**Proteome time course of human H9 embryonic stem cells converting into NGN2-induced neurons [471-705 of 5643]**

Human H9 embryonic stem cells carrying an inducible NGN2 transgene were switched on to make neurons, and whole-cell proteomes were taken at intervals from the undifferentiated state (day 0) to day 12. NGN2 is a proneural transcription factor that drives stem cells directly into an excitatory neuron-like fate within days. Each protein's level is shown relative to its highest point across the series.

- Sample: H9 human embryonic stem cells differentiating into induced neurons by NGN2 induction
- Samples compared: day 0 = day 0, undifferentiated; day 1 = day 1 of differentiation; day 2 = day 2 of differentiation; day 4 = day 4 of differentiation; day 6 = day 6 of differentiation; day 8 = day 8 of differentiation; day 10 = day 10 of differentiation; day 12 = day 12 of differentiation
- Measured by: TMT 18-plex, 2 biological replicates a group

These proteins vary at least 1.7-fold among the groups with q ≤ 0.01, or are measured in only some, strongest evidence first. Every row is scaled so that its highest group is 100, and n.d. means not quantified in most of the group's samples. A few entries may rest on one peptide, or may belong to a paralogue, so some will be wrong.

| gene | protein name | day 0 | day 1 | day 2 | day 4 | day 6 | day 8 | day 10 | day 12 |
| --- | --- | --- | --- | --- | --- | --- | --- | --- | --- |
| EPB41L3 | Band 4.1-like protein 3 | 10 | 14 | 31 | 53 | 61 | 78 | 100 | 99 |
| CYB561 | Transmembrane ascorbate-dependent reductase CYB561 | 100 | 52 | 22 | 10 | 14 | 7 | 6 | 16 |
| TK1 | Thymidine kinase, cytosolic | 100 | 93 | 48 | 18 | 16 | 12 | 11 | 11 |
| ARHGEF17 | Rho guanine nucleotide exchange factor 17 | 12 | 19 | 39 | 79 | 100 | 100 | 89 | 88 |
| TNK1 | Non-receptor tyrosine-protein kinase TNK1 | 100 | 63 | 31 | 10 | 8 | 10 | 10 | 8 |
| BTBD17 | BTB/POZ domain-containing protein 17 | 7 | 15 | 30 | 36 | 46 | 74 | 100 | 89 |
| CSPG4 | Chondroitin sulfate proteoglycan 4 | 16 | 24 | 57 | 100 | 48 | 10 | 10 | 11 |
| CHRD | Chordin | 7 | 24 | 88 | 100 | 74 | 47 | 40 | 37 |
| CRTAC1 | Cartilage acidic protein 1 | 6 | 11 | 12 | 11 | 29 | 53 | 100 | 85 |
| CD82 | CD82 antigen | 8 | 43 | 100 | 42 | 27 | 18 | 17 | 16 |
| TOM1L2 | TOM1-like protein 2 | 11 | 18 | 30 | 50 | 61 | 74 | 85 | 100 |
| LMOD1 | Leiomodin-1 | 5 | 8 | 10 | 46 | 100 | 78 | 69 | 69 |
| ARFIP1 | Arfaptin-1 | 100 | 78 | 46 | 23 | 14 | 12 | 10 | 8 |
| NR2F1 | COUP transcription factor 1 | 8 | 14 | 9 | 58 | 90 | 96 | 100 | 93 |
| TOR4A | Torsin-4A | 100 | 34 | 10 | 7 | 5 | 5 | 3 | 6 |
| SEMA6A | Semaphorin-6A | 100 | 32 | 21 | 11 | 17 | 19 | 24 | 34 |
| AFAP1 | Actin filament-associated protein 1 | 5 | 14 | 25 | 28 | 34 | 33 | 40 | 100 |
| ATAT1 | Alpha-tubulin N-acetyltransferase 1 | 9 | 6 | 9 | 15 | 33 | 72 | 93 | 100 |
| COL14A1 | Collagen alpha-1(XIV) chain | 100 | 64 | 45 | 23 | 17 | 15 | 13 | 11 |
| C2CD2L | Phospholipid transfer protein C2CD2L | 10 | 14 | 24 | 24 | 37 | 59 | 81 | 100 |
| GRIA3 | Glutamate receptor 3 | 8 | 14 | 19 | 21 | 48 | 78 | 100 | 97 |
| DOCK2 | Dedicator of cytokinesis protein 2 | 100 | 90 | 70 | 44 | 29 | 21 | 17 | 12 |
| ANO8 | Anoctamin-8 | 8 | 12 | 18 | 26 | 45 | 60 | 80 | 100 |
| CASZ1 | Zinc finger protein castor homolog 1 | 7 | 13 | 22 | 18 | 37 | 27 | 32 | 100 |
| NRXN1 | Neurexin-1 | 26 | 17 | 12 | 19 | 41 | 60 | 84 | 100 |
| MYO18A | Unconventional myosin-XVIIIa | 10 | 38 | 90 | 96 | 95 | 68 | 67 | 100 |
| NEFH | Neurofilament heavy polypeptide | 17 | 11 | 12 | 20 | 42 | 65 | 86 | 100 |
| ZNF184 | Zinc finger protein 184 | 10 | 100 | 34 | 10 | 10 | 9 | 9 | 10 |
| FAR2 | Fatty acyl-CoA reductase 2 | 100 | 73 | 23 | 6 | 7 | 8 | 11 | 12 |
| TRAF3 | TNF receptor-associated factor 3 | 8 | 17 | 30 | 51 | 64 | 69 | 81 | 100 |
| ABAT | 4-aminobutyrate aminotransferase, mitochondrial | 12 | 26 | 64 | 75 | 89 | 93 | 100 | 97 |
| NGFR | Tumor necrosis factor receptor superfamily member 16 | 8 | 49 | 70 | 100 | 63 | 61 | 60 | 38 |
| PRKCE | Protein kinase C epsilon type | 10 | 25 | 58 | 88 | 100 | 96 | 93 | 99 |
| TAPBP | Tapasin | 100 | 72 | 45 | 16 | 10 | 14 | 9 | 8 |
| CDC42BPG | Serine/threonine-protein kinase MRCK gamma | 83 | 100 | 60 | 22 | 9 | 9 | 8 | 10 |
| PPP1R14A | Protein phosphatase 1 regulatory subunit 14A | 7 | 15 | 47 | 78 | 88 | 48 | 64 | 100 |
| NAP1L5 | Nucleosome assembly protein 1-like 5 | 8 | 28 | 39 | 35 | 46 | 65 | 87 | 100 |
| STX3 | Syntaxin-3 | 99 | 98 | 100 | 54 | 26 | 22 | 17 | 10 |
| ARHGAP9 | Rho GTPase-activating protein 9 | 11 | 70 | 100 | 71 | 56 | 61 | 53 | 52 |
| CAVIN1 | Caveolae-associated protein 1 | 100 | 82 | 46 | 11 | 4 | 4 | n.d. | n.d. |
| CKB | Creatine kinase B-type | 13 | 16 | 18 | 22 | 40 | 83 | 98 | 100 |
| FREM2 | FRAS1-related extracellular matrix protein 2 | 100 | 66 | 74 | 53 | 51 | 29 | 22 | 10 |
| BUB1 | Mitotic checkpoint serine/threonine-protein kinase BUB1 | 84 | 100 | 47 | 20 | 21 | 13 | 13 | 15 |
| ANKH | Mineralization regulator ANKH | 10 | 19 | 18 | 19 | 22 | 39 | 70 | 100 |
| CBS | Cystathionine beta-synthase | 100 | 86 | 62 | 28 | 15 | 18 | 15 | 13 |
| FBLIM1 | Filamin-binding LIM protein 1 | 100 | 53 | 22 | 8 | 4 | 4 | 3 | 3 |
| HSPA12A | Heat shock 70 kDa protein 12A | 13 | 22 | 45 | 58 | 63 | 74 | 84 | 100 |
| TJP2 | Tight junction protein 2 | 100 | 84 | 65 | 28 | 23 | 16 | 13 | 13 |
| PCDHGB6 | Protocadherin gamma-B6 | 12 | 26 | 32 | 54 | 69 | 69 | 92 | 100 |
| LRCH2 | Leucine-rich repeat and calponin homology domain-containing protein 2 | 13 | 32 | 48 | 54 | 72 | 93 | 100 | 96 |
| ESPN | Espin | 49 | 100 | 58 | 23 | 9 | 9 | 8 | 10 |
| IGFN1 | Immunoglobulin-like and fibronectin type III domain-containing protein 1 | 3 | 100 | 74 | 6 | 2 | n.d. | 2 | 1 |
| FKBP9 | Peptidyl-prolyl cis-trans isomerase FKBP9 | 13 | 21 | 47 | 61 | 80 | 99 | 100 | 95 |
| PROS1 | Vitamin K-dependent protein S | 8 | 7 | 11 | 79 | 100 | 70 | 95 | 75 |
| IGFBP3 | Insulin-like growth factor-binding protein 3 | 11 | 14 | 8 | 17 | 15 | 100 | 87 | 84 |
| CDON | Cell adhesion molecule-related/down-regulated by oncogenes | 100 | 64 | 78 | 45 | 29 | 25 | 12 | 5 |
| CCNB1 | G2/mitotic-specific cyclin-B1 | 100 | 75 | 47 | 22 | 24 | 17 | 16 | 13 |
| PMEL | Melanocyte protein PMEL | 100 | 35 | 12 | 9 | 18 | 53 | 76 | 72 |
| NFASC | Neurofascin | 10 | 35 | 35 | 25 | 47 | 66 | 85 | 100 |
| PFKP | ATP-dependent 6-phosphofructokinase, platelet type | 100 | 85 | 61 | 39 | 27 | 21 | 17 | 13 |
| SYNPO | Synaptopodin | 9 | 66 | 100 | 67 | 42 | 31 | 24 | 24 |
| NRP2 | Neuropilin-2 | 26 | 11 | 10 | 22 | 34 | 55 | 79 | 100 |
| CDCA7L | Cell division cycle-associated 7-like protein | 100 | 56 | 32 | 15 | 12 | 15 | 12 | 11 |
| CA2 | Carbonic anhydrase 2 | 84 | 100 | 81 | 48 | 24 | 17 | 12 | 9 |
| NIPSNAP3A | Protein NipSnap homolog 3A | 14 | 18 | 31 | 52 | 67 | 89 | 100 | 100 |
| RTN1 | Reticulon-1 | 10 | 22 | 36 | 33 | 45 | 67 | 88 | 100 |
| ABCA3 | Phospholipid-transporting ATPase ABCA3 | 14 | 15 | 36 | 45 | 76 | 73 | 89 | 100 |
| DR1 | Protein Dr1 | 9 | 6 | 6 | 5 | 5 | 66 | 100 | 13 |
| NCAM1 | Neural cell adhesion molecule 1 | 9 | 20 | 45 | 44 | 54 | 56 | 83 | 100 |
| SLC36A1 | Proton-coupled amino acid transporter 1 | 7 | 19 | 93 | 100 | 64 | 48 | 52 | 54 |
| SLC6A15 | Sodium-dependent neutral amino acid transporter B(0)AT2 | 100 | 92 | 25 | 12 | 16 | 20 | 27 | 23 |
| FAR1 | Fatty acyl-CoA reductase 1 | 85 | 100 | 91 | 17 | 14 | 19 | 19 | 15 |
| DEPDC1B | DEP domain-containing protein 1B | 100 | 68 | 53 | 27 | 28 | 15 | 14 | 18 |
| DOCK6 | Dedicator of cytokinesis protein 6 | 14 | 22 | 48 | 64 | 82 | 95 | 100 | 96 |
| THSD7B | Thrombospondin type-1 domain-containing protein 7B | 8 | 11 | 13 | 11 | 21 | 41 | 72 | 100 |
| CMTM7 | CKLF-like MARVEL transmembrane domain-containing protein 7 | 9 | 28 | 71 | 100 | 66 | 37 | 40 | 45 |
| PRUNE2 | Protein prune homolog 2 | 100 | 63 | 44 | 11 | 17 | 43 | 45 | 33 |
| RAB8B | Ras-related protein Rab-8B | 13 | 35 | 72 | 65 | 73 | 92 | 100 | 76 |
| GABBR1 | Gamma-aminobutyric acid type B receptor subunit 1 | 8 | 9 | 11 | 9 | 19 | 51 | 85 | 100 |
| SLC16A6 | Monocarboxylate transporter 7 | n.d. | 6 | 6 | 62 | 74 | 100 | 96 | 88 |
| TMEM132C | Transmembrane protein 132C | 10 | 19 | 27 | 21 | 50 | 72 | 100 | 90 |
| NRBP2 | Nuclear receptor-binding protein 2 | 12 | 11 | 24 | 24 | 32 | 54 | 78 | 100 |
| ANXA1 | Annexin A1 | 100 | 44 | 24 | 16 | 24 | 9 | 6 | 6 |
| NLGN4X | Neuroligin-4, X-linked | 100 | 26 | 14 | 14 | 15 | 11 | 16 | 17 |
| PCLAF | PCNA-associated factor | 30 | 100 | 51 | 22 | 25 | 10 | 10 | 12 |
| POLR3GL | DNA-directed RNA polymerase III subunit RPC7-like | 9 | 20 | 40 | 74 | 78 | 92 | 92 | 100 |
| RET | Proto-oncogene tyrosine-protein kinase receptor Ret | 100 | 61 | 46 | 11 | 7 | 14 | 26 | 39 |
| SLC27A2 | Long-chain fatty acid transport protein 2 | 100 | 90 | 49 | 24 | 16 | 16 | 12 | 11 |
| CORO1C | Coronin-1C | 13 | 27 | 39 | 39 | 51 | 73 | 98 | 100 |
| SOX6 | Transcription factor SOX-6 | 12 | 15 | 28 | 63 | 67 | 80 | 95 | 100 |
| PRKCH | Protein kinase C eta type | 100 | 51 | 30 | 11 | 7 | 11 | 8 | 9 |
| NOA1 | Nitric oxide-associated protein 1 | 100 | 59 | 42 | 32 | 25 | 19 | 17 | 13 |
| ARG2 | Arginase-2, mitochondrial | 79 | 100 | 87 | 39 | 24 | 20 | 15 | 13 |
| CNTNAP3 | Contactin-associated protein-like 3 | 18 | 14 | 16 | 20 | 26 | 33 | 64 | 100 |
| RIF1 | Telomere-associated protein RIF1 | 100 | 63 | 41 | 29 | 27 | 15 | 14 | 15 |
| WWC2 | Protein WWC2 | 100 | 62 | 37 | 32 | 21 | 20 | 15 | 12 |
| ADCY2 | Adenylate cyclase type 2 | 100 | 88 | 53 | 17 | 11 | 9 | 33 | 53 |
| AMH | Muellerian-inhibiting factor | 7 | 35 | 52 | 72 | 100 | 90 | 74 | 69 |
| DGKK | Diacylglycerol kinase kappa | 100 | 57 | 32 | 21 | 14 | 11 | 12 | 13 |
| ITGA9 | Integrin alpha-9 | 13 | 14 | 46 | 59 | 93 | 95 | 100 | 83 |
| MDN1 | Midasin | 100 | 46 | 31 | 24 | 19 | 15 | 13 | 14 |
| ANXA2 | Annexin A2 | 100 | 90 | 94 | 66 | 35 | 26 | 16 | 12 |
| NBEAL2 | Neurobeachin-like protein 2 | 100 | 73 | 58 | 28 | 18 | 18 | 15 | 12 |
| FAM219A | Protein FAM219A | 13 | 18 | 15 | 16 | 31 | 79 | 100 | 77 |
| DIP2C | Disco-interacting protein 2 homolog C | 14 | 18 | 28 | 29 | 52 | 67 | 86 | 100 |
| WDR47 | WD repeat-containing protein 47 | 13 | 18 | 20 | 23 | 36 | 59 | 76 | 100 |
| ADGRB1 | Adhesion G protein-coupled receptor B1 | 100 | 52 | 22 | 14 | 9 | 24 | 33 | 44 |
| ALCAM | CD166 antigen | 100 | 75 | 49 | 22 | 14 | 15 | 25 | 37 |
| DYNC1I1 | Cytoplasmic dynein 1 intermediate chain 1 | 9 | 17 | 16 | 22 | 31 | 60 | 87 | 100 |
| LIX1L | LIX1-like protein | 14 | 15 | 38 | 52 | 63 | 68 | 91 | 100 |
| COL5A3 | Collagen alpha-3(V) chain | 10 | 29 | 79 | 100 | 58 | 43 | 20 | 13 |
| KLHL4 | Kelch-like protein 4 | 85 | 100 | 61 | 37 | 23 | 13 | 12 | 11 |
| LRRC57 | Leucine-rich repeat-containing protein 57 | 14 | 20 | 26 | 40 | 57 | 73 | 89 | 100 |
| CBARP | Voltage-dependent calcium channel beta subunit-associated regulatory protein | 14 | 16 | 20 | 28 | 49 | 66 | 81 | 100 |
| SLC38A4 | Sodium-coupled neutral amino acid transporter 4 | 73 | 100 | 56 | 17 | 13 | 12 | 12 | 12 |
| HAGH | Hydroxyacylglutathione hydrolase, mitochondrial | 15 | 19 | 27 | 37 | 51 | 76 | 94 | 100 |
| MMP25 | Matrix metalloproteinase-25 | 100 | 32 | 10 | 4 | 4 | 4 | 3 | 3 |
| SCD5 | Stearoyl-CoA desaturase 5 | 5 | 12 | 25 | 38 | 87 | 59 | 64 | 100 |
| DUSP6 | Dual specificity protein phosphatase 6 | 100 | 16 | 7 | 12 | 8 | 7 | 8 | 9 |
| PACSIN1 | Protein kinase C and casein kinase substrate in neurons protein 1 | 100 | 75 | 59 | 31 | 16 | 9 | 10 | 9 |
| BHMT | Betaine--homocysteine S-methyltransferase 1 | 9 | 25 | 61 | 66 | 44 | 100 | 95 | 97 |
| DOCK3 | Dedicator of cytokinesis protein 3 | 21 | 12 | 20 | 34 | 50 | 80 | 91 | 100 |
| JARID2 | Protein Jumonji | 100 | 23 | 17 | 14 | 15 | 18 | 20 | 19 |
| PURA | Transcriptional activator protein Pur-alpha | 11 | 35 | 55 | 80 | 86 | 93 | 100 | 96 |
| GNAO1 | Guanine nucleotide-binding protein G(o) subunit alpha | 11 | 11 | 10 | 11 | 22 | 47 | 64 | 100 |
| KDF1 | Keratinocyte differentiation factor 1 | 100 | 80 | 41 | 20 | 13 | 13 | 11 | 12 |
| ANKRD10 | Ankyrin repeat domain-containing protein 10 | 98 | 100 | 68 | 17 | 21 | 15 | 15 | 19 |
| CALD1 | Caldesmon | 89 | 100 | 98 | 77 | 49 | 29 | 18 | 14 |
| EEF2K | Eukaryotic elongation factor 2 kinase | 55 | 67 | 100 | 41 | 26 | 23 | 16 | 13 |
| MYL4 | Myosin light chain 4 | 6 | 10 | 57 | 100 | 63 | 41 | 25 | 17 |
| SNX18 | Sorting nexin-18 | 14 | 25 | 47 | 46 | 54 | 67 | 85 | 100 |
| SLC25A20 | Mitochondrial carnitine/acylcarnitine carrier protein | 14 | 39 | 71 | 100 | 96 | 85 | 81 | 83 |
| ST14 | Suppressor of tumorigenicity 14 protein | 100 | 59 | 21 | 10 | 9 | 12 | 11 | 8 |
| ZC3HAV1 | Zinc finger CCCH-type antiviral protein 1 | 100 | 72 | 46 | 29 | 25 | 22 | 16 | 12 |
| NRCAM | Neuronal cell adhesion molecule | 13 | 18 | 36 | 36 | 40 | 47 | 60 | 100 |
| AP3B2 | AP-3 complex subunit beta-2 | 14 | 11 | 12 | 17 | 38 | 41 | 66 | 100 |
| HMGCS1 | Hydroxymethylglutaryl-CoA synthase, cytoplasmic | 100 | 74 | 46 | 11 | 13 | 24 | 25 | 20 |
| KCNQ2 | Potassium voltage-gated channel subfamily KQT member 2 | 5 | n.d. | 7 | 17 | 42 | 65 | 79 | 100 |
| GAA | Lysosomal alpha-glucosidase | 12 | 19 | 58 | 91 | 80 | 100 | 93 | 90 |
| TANC2 | Protein TANC2 | 14 | 37 | 43 | 58 | 66 | 73 | 84 | 100 |
| SLC44A2 | Choline transporter-like protein 2 | 13 | 14 | 14 | 66 | 100 | 68 | 89 | 92 |
| H1-0 | Histone H1.0 | 12 | 16 | 24 | 29 | 41 | 83 | 100 | 92 |
| NCAM2 | Neural cell adhesion molecule 2 | 15 | 28 | 45 | 88 | 87 | 89 | 100 | 83 |
| COTL1 | Coactosin-like protein | 15 | 18 | 18 | 30 | 51 | 70 | 79 | 100 |
| PLK1 | Serine/threonine-protein kinase PLK1 | 100 | 57 | 40 | 18 | 19 | 14 | 15 | 13 |
| FHIP1A | FHF complex subunit HOOK-interacting protein 1A | 100 | 60 | 34 | 17 | 9 | 10 | 6 | 8 |
| PLD2 | Phospholipase D2 | 100 | 97 | 86 | 61 | 43 | 28 | 18 | 12 |
| COL26A1 | Collagen alpha-1(XXVI) chain | 16 | 11 | 9 | 18 | 36 | 40 | 80 | 100 |
| PDE5A | cGMP-specific 3',5'-cyclic phosphodiesterase | 100 | 69 | 46 | 18 | 15 | 19 | 23 | 29 |
| KIF19 | Kinesin-like protein KIF19 | 8 | 100 | 74 | 24 | 19 | 23 | 20 | 18 |
| SERPINI1 | Neuroserpin | 15 | 30 | 58 | 84 | 71 | 91 | 100 | 80 |
| ITM2A | Integral membrane protein 2A | 89 | 82 | 79 | 100 | 46 | 26 | 19 | 13 |
| TNFAIP2 | Tumor necrosis factor alpha-induced protein 2 | 100 | 49 | 25 | 18 | 13 | 13 | 14 | 12 |
| ARSB | Arylsulfatase B | 15 | 27 | 40 | 67 | 88 | 78 | 85 | 100 |
| STK26 | Serine/threonine-protein kinase 26 | 100 | 60 | 37 | 26 | 20 | 19 | 15 | 12 |
| ST8SIA3 | Alpha-N-acetylneuraminate alpha-2,8-sialyltransferase ST8SIA3 | 33 | 16 | 13 | 50 | 82 | 98 | 100 | 100 |
| VIM | Vimentin | 36 | 15 | 15 | 35 | 70 | 96 | 100 | 85 |
| SYNE1 | Nesprin-1 | 15 | 26 | 39 | 83 | 93 | 91 | 91 | 100 |
| MRC2 | C-type mannose receptor 2 | 9 | 11 | 31 | 100 | 66 | 30 | 24 | 24 |
| FLT1 | Vascular endothelial growth factor receptor 1 | 100 | 33 | 29 | 23 | 19 | 14 | 13 | 12 |
| PARM1 | Prostate androgen-regulated mucin-like protein 1 | n.d. | 7 | n.d. | 6 | 24 | 64 | 100 | 84 |
| MXRA7 | Matrix-remodeling-associated protein 7 | 6 | 20 | 22 | 22 | 45 | 88 | 72 | 100 |
| HECTD4 | Isoform of Q9Y4D8, Probable E3 ubiquitin-protein ligase HECTD4 | 14 | 19 | 28 | 44 | 61 | 51 | 70 | 100 |
| CD109 | CD109 antigen | 100 | 85 | 48 | 21 | 13 | 14 | 13 | 10 |
| CDC20 | Cell division cycle protein 20 homolog | 100 | 80 | 46 | 26 | 26 | 17 | 16 | 14 |
| MIS18BP1 | Mis18-binding protein 1 | 100 | 80 | 35 | 19 | 17 | 12 | 12 | 13 |
| APOBEC3C | DNA dC->dU-editing enzyme APOBEC-3C | 100 | 62 | 36 | 39 | 21 | 15 | 15 | 12 |
| PTPN14 | Tyrosine-protein phosphatase non-receptor type 14 | 100 | 85 | 64 | 35 | 23 | 19 | 13 | 9 |
| ITGA2 | Integrin alpha-2 | 100 | 64 | 46 | 56 | 38 | 25 | 18 | 15 |
| PDLIM7 | PDZ and LIM domain protein 7 | 100 | 99 | 91 | 78 | 54 | 34 | 19 | 13 |
| EXD3 | Exonuclease mut-7 homolog | 5 | 10 | 20 | 33 | 57 | 79 | 100 | 93 |
| SYT7 | Synaptotagmin-7 | 11 | 17 | 25 | 29 | 58 | 48 | 68 | 100 |
| PTGR3 | Prostaglandin reductase 3 | 15 | 22 | 44 | 74 | 86 | 94 | 100 | 90 |
| SNX30 | Sorting nexin-30 | 15 | 26 | 46 | 61 | 68 | 78 | 93 | 100 |
| CTNNAL1 | Alpha-catulin | 95 | 100 | 94 | 44 | 38 | 25 | 18 | 16 |
| ATCAY | Caytaxin | 30 | 14 | 13 | 11 | 24 | 55 | 79 | 100 |
| CCP110 | Centriolar coiled-coil protein of 110 kDa | 20 | 16 | 20 | 53 | 61 | 77 | 99 | 100 |
| IFRD2 | Interferon-related developmental regulator 2 | 100 | 43 | 37 | 20 | 15 | 10 | 10 | 10 |
| RTN4RL2 | Reticulon-4 receptor-like 2 | 12 | 42 | 53 | 87 | 95 | 94 | 100 | 93 |
| ZNF217 | Zinc finger protein 217 | 100 | 49 | 31 | 25 | 24 | 18 | 15 | 13 |
| AURKA | Aurora kinase A | 100 | 72 | 38 | 14 | 16 | 12 | 13 | 11 |
| CRABP1 | Cellular retinoic acid-binding protein 1 | 100 | 74 | 49 | 26 | 35 | 23 | 17 | 14 |
| RHPN2 | Rhophilin-2 | 100 | 31 | 32 | 24 | 21 | 17 | 13 | 10 |
| DSE | Dermatan-sulfate epimerase | 100 | 75 | 60 | 38 | 26 | 22 | 17 | 15 |
| IQGAP1 | Ras GTPase-activating-like protein IQGAP1 | 100 | 85 | 79 | 54 | 37 | 30 | 22 | 15 |
| SYDE1 | Rho GTPase-activating protein SYDE1 | 100 | 36 | 32 | 23 | 25 | 18 | 12 | 11 |
| PDGFRA | Platelet-derived growth factor receptor alpha | 8 | 100 | 58 | 30 | 21 | 19 | 13 | 12 |
| CRPPA | D-ribitol-5-phosphate cytidylyltransferase | 14 | 28 | 38 | 62 | 80 | 79 | 83 | 100 |
| PDLIM1 | PDZ and LIM domain protein 1 | 72 | 100 | 76 | 44 | 29 | 23 | 18 | 14 |
| CFL2 | Cofilin-2 | 11 | 26 | 39 | 58 | 71 | 61 | 68 | 100 |
| DIAPH3 | Protein diaphanous homolog 3 | 100 | 82 | 73 | 36 | 35 | 16 | 17 | 19 |
| CSMD1 | CUB and sushi domain-containing protein 1 | 8 | 16 | 16 | 17 | 32 | 80 | 100 | 35 |
| TRIM36 | E3 ubiquitin-protein ligase TRIM36 | 13 | 30 | 43 | 51 | 67 | 87 | 97 | 100 |
| ZFTA | Zinc finger translocation-associated protein | 14 | 18 | 26 | 39 | 64 | 77 | 83 | 100 |
| CLMN | Calmin | 16 | 20 | 42 | 45 | 56 | 84 | 82 | 100 |
| ASIC1 | Acid-sensing ion channel 1 | 11 | 11 | 23 | 20 | 44 | 83 | 100 | 96 |
| ITGA7 | Integrin alpha-7 | 14 | 24 | 53 | 66 | 75 | 89 | 100 | 85 |
| GPC4 | Glypican-4 | 100 | 53 | 35 | 25 | 28 | 15 | 17 | 19 |
| MAML3 | Mastermind-like protein 3 | 17 | 11 | 12 | 41 | 71 | 87 | 100 | 98 |
| GXYLT2 | Glucoside xylosyltransferase 2 | 15 | 24 | 52 | 83 | 100 | 94 | 82 | 61 |
| NOL4L | Isoform of Q96MY1, Nucleolar protein 4-like | 13 | 11 | 23 | 43 | 63 | 76 | 93 | 100 |
| SEPTIN10 | Septin-10 | 100 | 88 | 54 | 32 | 23 | 17 | 14 | 10 |
| NNT | NAD(P) transhydrogenase, mitochondrial | 16 | 21 | 35 | 56 | 72 | 81 | 93 | 100 |
| NSG1 | Neuronal vesicle trafficking-associated protein 1 | 100 | 24 | 7 | 6 | 6 | 19 | 19 | 30 |
| C1GALT1 | Glycoprotein-N-acetylgalactosamine 3-beta-galactosyltransferase 1 | 100 | 71 | 46 | 29 | 22 | 18 | 17 | 14 |
| SPTBN4 | Spectrin beta chain, non-erythrocytic 4 | 15 | 32 | 46 | 48 | 56 | 66 | 81 | 100 |
| GPC2 | Glypican-2 | 14 | 16 | 20 | 24 | 40 | 84 | 100 | 98 |
| SCML1 | Sex comb on midleg-like protein 1 | 9 | 79 | 100 | 45 | 31 | 25 | 34 | 21 |
| LAMC3 | Laminin subunit gamma-3 | 60 | 100 | 45 | 16 | 14 | 15 | 10 | 14 |
| SPON1 | Spondin-1 | 31 | 9 | 8 | 62 | 100 | 26 | 29 | 21 |
| TACC3 | Transforming acidic coiled-coil-containing protein 3 | 100 | 55 | 37 | 18 | 20 | 17 | 18 | 16 |
| NAGS | N-acetylglutamate synthase, mitochondrial | 100 | 46 | 37 | 22 | 17 | 13 | 12 | 8 |
| CBX8 | Chromobox protein homolog 8 | 14 | 23 | 36 | 49 | 57 | 80 | 77 | 100 |
| HID1 | Protein HID1 | 16 | 21 | 21 | 14 | 31 | 72 | 89 | 100 |
| TTLL4 | Tubulin monoglutamylase TTLL4 | 100 | 55 | 30 | 19 | 19 | 17 | 16 | 15 |
| NLGN3 | Neuroligin-3 | 100 | 22 | 14 | 14 | 16 | 13 | 18 | 16 |
| FBXO5 | F-box only protein 5 | 89 | 100 | 75 | 38 | 43 | 14 | 20 | 20 |
| PNPLA8 | Calcium-independent phospholipase A2-gamma | 12 | 25 | 35 | 47 | 64 | 68 | 87 | 100 |
| PLEKHA6 | Pleckstrin homology domain-containing family A member 6 | 21 | 13 | 27 | 48 | 48 | 51 | 71 | 100 |
| LAMC1 | Laminin subunit gamma-1 | 10 | 77 | 22 | 15 | 15 | 100 | 74 | 38 |
| DENND2B | DENN domain-containing protein 2B | 13 | 29 | 51 | 100 | 89 | 64 | 63 | 50 |
| PBLD | Phenazine biosynthesis-like domain-containing protein | 8 | 16 | 26 | 39 | 43 | 73 | 86 | 100 |
| GRHL2 | Grainyhead-like protein 2 homolog | 100 | 32 | 12 | 11 | 12 | 16 | 15 | 13 |
| OPLAH | 5-oxoprolinase | 100 | 98 | 87 | 55 | 31 | 30 | 22 | 17 |
| ARFGEF3 | Brefeldin A-inhibited guanine nucleotide-exchange protein 3 | 100 | 72 | 35 | 14 | 12 | 21 | 21 | 22 |
| MGAT1 | Alpha-1,3-mannosyl-glycoprotein 2-beta-N-acetylglucosaminyltransferase | 88 | 100 | 80 | 38 | 31 | 21 | 19 | 17 |
| NTS | Neurotensin/neuromedin N | 100 | 27 | 9 | 7 | 6 | 7 | 8 | 9 |
| GSTM2 | Glutathione S-transferase Mu 2 | 15 | 19 | 34 | 55 | 64 | 84 | 99 | 100 |
| P3H3 | Prolyl 3-hydroxylase 3 | 100 | 60 | 64 | 50 | 40 | 30 | 20 | 12 |
| ACTN4 | Alpha-actinin-4 | 16 | 62 | 92 | 87 | 92 | 100 | 100 | 98 |
| NEO1 | Neogenin | 16 | 23 | 22 | 36 | 41 | 67 | 88 | 100 |
| ATL1 | Atlastin-1 | 13 | 16 | 17 | 21 | 42 | 73 | 100 | 83 |
| NAPB | Beta-soluble NSF attachment protein | 16 | 23 | 31 | 38 | 48 | 79 | 92 | 100 |
| PTPN6 | Tyrosine-protein phosphatase non-receptor type 6 | 64 | 100 | 92 | 62 | 33 | 18 | 14 | 13 |
| SEPTIN5 | Septin-5 | 22 | 18 | 14 | 11 | 13 | 29 | 53 | 100 |